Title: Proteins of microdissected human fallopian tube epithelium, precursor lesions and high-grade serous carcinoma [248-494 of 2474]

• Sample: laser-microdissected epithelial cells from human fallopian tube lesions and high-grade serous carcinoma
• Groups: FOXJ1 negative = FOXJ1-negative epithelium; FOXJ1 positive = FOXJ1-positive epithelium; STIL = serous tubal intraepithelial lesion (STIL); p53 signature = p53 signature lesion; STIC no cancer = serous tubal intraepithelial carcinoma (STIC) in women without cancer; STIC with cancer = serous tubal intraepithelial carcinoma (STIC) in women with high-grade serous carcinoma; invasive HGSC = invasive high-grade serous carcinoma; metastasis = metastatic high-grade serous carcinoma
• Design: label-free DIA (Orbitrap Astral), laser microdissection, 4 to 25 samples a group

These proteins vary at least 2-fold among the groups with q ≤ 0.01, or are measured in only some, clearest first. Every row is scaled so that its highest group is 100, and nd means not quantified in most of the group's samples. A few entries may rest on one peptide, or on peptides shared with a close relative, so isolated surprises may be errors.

Gene	FOXJ1 negative	FOXJ1 positive	STIL	p53 signature	STIC no cancer	STIC with cancer	invasive HGSC	metastasis
EZR	46	100	24	27	22	28	25	53
PRPS1	65	100	61	58	25	32	30	36
DDX49	31	23	37	35	46	66	100	81
AKR1D1	58	100	31	58	52	28	14	21
RRP15	48	23	69	49	77	100	100	96
TRADD	58	100	36	28	27	29	26	28
ST13	62	100	41	42	34	26	32	28
MSI2	65	100	34	36	40	31	35	34
AKAP9	50	100	41	49	39	41	36	36
UTP18	51	27	65	65	72	78	100	92
ECI2	55	100	57	57	42	37	24	23
HMGA1	43	15	52	54	52	100	72	71
TOM1L1	100	97	47	45	40	34	29	34
ALKBH5	51	100	28	34	31	30	38	50
BZW2	51	30	91	63	91	100	69	94
FBL	55	23	86	47	60	71	100	67
PTPRK	99	100	50	66	47	41	20	28
TPP1	50	100	21	26	27	35	28	28
SMPDL3B	15	12	17	14	38	35	100	58
FBXL8	72	100	44	41	32	24	21	17
WDR36	60	32	80	62	86	85	100	97
NT5DC1	52	100	38	44	34	26	24	46
CRYL1	100	71	90	76	28	19	28	20
FUCA1	51	100	26	32	39	21	19	16
GGA1	62	100	46	42	41	36	35	34
PPA1	52	26	72	62	90	72	100	86
IFT80	44	100	34	22	21	21	22	23
ALDH1B1	47	20	96	77	84	74	100	63
CBR4	71	100	54	79	48	36	32	15
C2CD3	49	100	nd	nd	9	33	39	38
ZMYND10	24	100	nd	nd	nd	nd	nd	16
C2CD2L	44	100	28	21	25	23	24	34
CFAP300	23	100	nd	nd	nd	nd	nd	nd
TBC1D8	53	100	22	28	36	33	30	28
MYCBP	44	100	23	34	34	30	32	32
SLC27A6	72	57	100	64	30	20	14	11
PFKFB2	47	100	31	33	34	37	33	47
PUDP	58	100	54	52	29	26	37	21
DDX47	39	24	51	62	62	81	86	100
ECT2L	30	100	nd	11	nd	nd	nd	nd
GFM2	46	100	34	37	27	22	28	23
UTP4	46	27	67	49	69	77	99	100
TK2	70	100	76	92	43	32	38	19
IFT46	35	100	18	22	23	16	18	31
SLC44A4	39	100	16	13	19	17	24	nd
EPB41L4B	56	100	40	51	46	17	24	21
SAXO2	36	100	8	nd	nd	nd	nd	nd
CMTM6	38	29	73	100	21	26	29	12
RRP1	56	29	79	64	83	88	84	100
RRAD	44	100	17	14	nd	12	11	15
B9D2	25	100	nd	nd	nd	nd	nd	nd
MIPEP	43	100	36	28	35	32	45	20
NT5C3A	38	100	28	30	40	36	31	32
C8orf82	41	19	71	78	74	61	100	56
MCM4	24	14	30	37	77	100	88	65
CDC42BPG	48	100	29	30	42	32	28	31
DNAAF9	35	100	17	20	nd	29	34	21
CNTRL	37	100	31	22	15	48	20	nd
TTC8	44	100	nd	39	nd	13	nd	nd
PPID	44	100	27	26	30	36	37	36
ACSS1	42	100	26	32	26	37	37	31
URB2	51	28	77	56	80	74	100	71
DDX56	57	34	73	57	86	93	100	95
SMAP2	43	100	19	25	20	24	25	49
WRAP73	46	100	22	nd	28	42	28	36
RBM34	48	30	68	56	75	79	100	93
ERICH3	35	100	12	17	19	44	41	34
LMNB2	81	52	100	59	24	29	35	26
FEN1	43	25	52	57	85	84	75	100
TJP3	48	100	39	67	26	26	19	19
MCM5	30	16	42	46	89	100	88	65
CEBPZ	45	32	64	52	88	100	91	94
BBS9	45	100	31	39	nd	33	23	33
PPP1R14C	53	100	21	17	nd	14	23	54
SNU13	56	27	95	58	72	75	100	63
PURA	89	99	69	100	32	36	37	23
NUCB2	57	100	31	31	24	28	18	19
PDLIM3	31	100	nd	24	nd	25	26	11
LIG4	46	100	23	25	46	36	46	51
IFT70B	41	100	nd	35	20	36	16	39
HSPA2	40	100	14	14	35	17	34	40
MYBBP1A	67	32	70	55	85	83	100	96
ASS1	78	20	76	83	74	99	100	63
EML1	59	100	37	32	28	41	35	28
CORO1A	100	18	54	67	45	47	31	22
AMPD2	42	18	100	51	51	59	47	63
NCL	51	31	83	70	86	78	100	91
DCAF13	38	21	57	45	62	70	100	58
ADI1	23	16	23	38	34	47	48	100
SSBP1	36	31	72	92	92	100	71	73
CTPS1	32	19	39	35	52	100	52	92
NPHP1	39	100	nd	nd	nd	nd	12	32
RBM47	63	100	41	53	41	43	40	31
TEKT2	27	100	10	nd	nd	nd	nd	nd
ANXA5	87	100	72	61	26	42	40	42
PGS1	56	100	39	17	32	37	51	52
SPR	50	100	34	43	42	36	51	22
SUMO1	43	31	67	51	93	100	96	98
ASNS	14	12	14	21	34	46	47	100
BCAM	22	10	40	33	55	75	100	30
ADARB1	57	100	61	48	56	30	35	27
DYNLL1	47	100	37	41	35	37	36	38
ARSA	34	100	15	14	15	15	15	28
CWH43	21	100	nd	nd	nd	nd	nd	nd
TOM1	60	100	37	31	30	44	35	36
PRXL2B	70	100	65	64	50	39	56	20
GNA11	71	100	57	61	41	34	36	33
YBX1	41	32	49	53	61	84	89	100
GNL3	68	33	100	82	96	86	86	96
IQGAP2	60	100	32	33	18	21	32	22
SIGIRR	70	100	43	60	44	27	29	28
SRI	43	100	35	43	45	43	35	39
DKC1	61	29	100	69	69	58	76	74
GAR1	68	30	100	67	85	67	86	77
NOC2L	59	30	73	53	76	93	100	93
GALNT3	54	100	25	41	35	45	26	19
SPATA6L	20	100	nd	nd	nd	nd	nd	47
CIBAR2	24	100	nd	nd	nd	nd	nd	nd
RFC5	52	35	63	56	72	84	88	100
SRM	38	16	69	55	67	66	77	100
EBNA1BP2	57	31	87	48	75	82	73	100
UTP15	45	31	73	57	78	80	100	87
SUGT1	54	100	39	28	41	28	35	34
ACAD11	42	100	34	25	42	26	36	39
NOL11	51	32	65	76	84	84	100	93
RAB32	63	31	74	81	92	94	75	100
EMG1	47	28	60	52	71	66	79	100
PICK1	75	100	60	49	38	36	31	23
CEP170B	51	100	37	38	48	44	27	37
RPL7L1	58	33	77	67	83	94	96	100
GLA	78	100	71	57	38	25	19	22
COPS7A	84	100	47	40	41	36	39	37
TMEM70	48	100	33	34	44	42	38	22
RRS1	63	30	98	71	100	87	69	84
CLXN	26	100	19	nd	nd	nd	nd	nd
LPCAT2	69	29	85	100	48	27	27	21
CALD1	26	14	44	56	42	100	58	82
TMEM192	76	100	59	45	46	30	35	23
FARP2	72	100	41	45	47	35	45	22
S100A10	100	60	54	76	46	32	16	32
IQCD	25	100	nd	nd	nd	nd	nd	nd
DDX51	56	28	81	47	73	73	100	70
HSD17B8	66	100	56	79	43	32	36	20
LDHA	43	16	46	55	40	29	44	100
GSR	100	97	90	94	59	34	69	27
CELSR1	94	100	69	62	51	48	54	30
HSDL1	43	100	34	40	27	31	35	29
CFAP161	27	100	nd	nd	nd	nd	nd	nd
PASK	42	100	28	nd	nd	22	38	35
APOO	50	100	69	53	51	33	35	28
GIMAP4	100	20	45	83	41	52	45	26
CCDC78	21	100	nd	nd	nd	nd	nd	nd
CEP95	43	100	nd	45	nd	33	22	nd
CCDC6	54	29	60	40	84	76	100	58
MCAT	47	100	41	26	37	48	44	31
SLC25A12	37	32	79	69	80	92	100	65
GLB1L2	44	100	35	34	28	28	43	30
DYNC2I1	44	100	15	29	26	22	28	18
RIN1	48	100	31	29	28	34	34	28
VIM	61	38	57	100	19	13	8	10
CCP110	39	100	nd	19	35	25	27	27
PFKFB3	41	100	31	26	33	28	26	46
GTPBP4	53	34	62	51	75	100	80	100
IMP4	60	29	70	47	76	85	100	89
NUP210	44	29	62	45	73	72	77	100
COLGALT1	42	25	59	52	87	90	89	100
ACSM3	73	29	100	66	51	26	16	17
CEP43	62	100	45	46	51	36	32	32
BIN3	83	100	59	66	47	37	35	29
RBM28	57	33	80	64	90	92	100	97
BYSL	62	32	76	49	87	95	94	100
MYO1E	61	100	35	42	44	38	37	40
OGN	100	65	67	77	41	17	13	3
TRIM32	66	100	59	61	48	41	31	36
RCC1	46	27	65	67	84	100	77	65
PTPMT1	46	100	40	37	38	25	32	34
CRABP2	38	14	30	46	80	66	100	88
CSK	80	38	69	74	83	100	62	65
NPEPL1	46	100	44	30	56	44	57	54
DDX18	52	38	76	52	96	100	87	97
RRP9	42	25	56	27	64	60	100	46
VRK3	39	100	37	33	33	40	34	32
PABPC4	40	29	58	52	65	89	75	100
NOP10	59	27	100	54	75	64	81	75
MAP7D1	38	24	33	51	51	100	60	95
KIFAP3	56	100	37	47	46	44	44	34
ACOT7	28	16	43	37	68	73	100	68
SCRN2	83	100	45	28	32	23	42	30
ABT1	36	29	48	52	53	77	100	98
NIFK	54	33	79	64	84	91	100	92
TPD52	63	23	92	100	85	61	55	41
CAMK2D	100	72	82	100	31	49	36	26
PARP1	55	37	75	63	96	85	97	100
WLS	20	21	23	46	52	66	51	100
CCDC40	33	100	28	nd	nd	nd	20	nd
TMX4	66	100	58	59	28	35	35	37
ZSCAN18	52	100	44	41	53	31	40	31
PWWP3A	48	100	51	66	42	27	31	32
LRRC40	69	37	92	88	100	67	76	74
NME1	60	33	64	71	74	88	98	100
ECHDC3	28	18	100	80	48	46	60	15
ANXA4	60	100	48	51	46	29	35	22
RFC4	54	38	63	63	86	94	93	100
MYO1D	79	100	52	83	51	35	46	33
PALMD	47	100	28	43	17	69	20	67
DNAJB4	49	100	39	55	42	37	35	46
AK7	29	100	nd	nd	nd	nd	nd	nd
GTF2I	45	34	69	61	68	94	99	100
CHDH	44	14	77	100	24	20	16	31
HRAS	72	100	35	50	54	23	27	33
CCDC187	26	100	nd	nd	nd	nd	nd	nd
DDX10	47	28	62	57	56	82	92	100
UGDH	52	100	30	41	40	45	35	37
CLGN	56	100	41	33	nd	nd	47	19
ALDH4A1	48	27	90	82	100	44	50	30
RBM4B	58	100	43	38	34	26	31	43
XPO5	41	30	48	52	66	91	100	96
PFKM	44	24	99	57	63	66	90	100
NME5	28	100	nd	nd	nd	nd	nd	nd
KBTBD4	61	100	53	48	32	39	48	55
PGM2L1	39	100	20	37	48	33	17	52
VPS13C	97	100	69	75	51	46	29	41
OSBPL5	64	100	49	49	23	27	30	40
LDHAL6B	38	15	25	31	27	22	35	100
CEP76	43	100	nd	24	31	22	30	18
PUS7	39	25	56	57	74	59	69	100
GPX4	62	100	55	62	38	55	30	44
RRM2B	68	100	26	28	51	29	37	27
VPS13A	61	100	41	52	44	38	40	38
TPD52L1	52	20	93	100	68	34	36	26
USP28	47	32	50	54	100	90	76	65
RPGRIP1L	35	100	nd	38	nd	26	19	16
DNAH11	30	100	15	nd	nd	nd	nd	nd
SPON1	27	11	15	23	29	25	100	64
SPA17	30	100	nd	nd	nd	nd	nd	nd
MRTO4	67	37	86	79	97	95	88	100
NLRX1	64	100	39	59	41	35	28	23
ERLIN2	89	100	85	97	41	34	38	43
TCTN3	45	100	36	37	nd	38	36	32
DZANK1	42	100	28	nd	nd	24	nd	24
NOL6	52	33	70	53	67	81	100	90
RNPEP	62	100	41	54	40	45	43	34
CCDC39	33	100	22	nd	nd	26	nd	37
CFAP20	45	100	39	34	33	36	39	42
PRPSAP2	89	100	57	66	36	39	47	41
TAPT1	69	100	65	56	45	32	39	40
HSP90AA1	55	100	37	44	36	35	42	43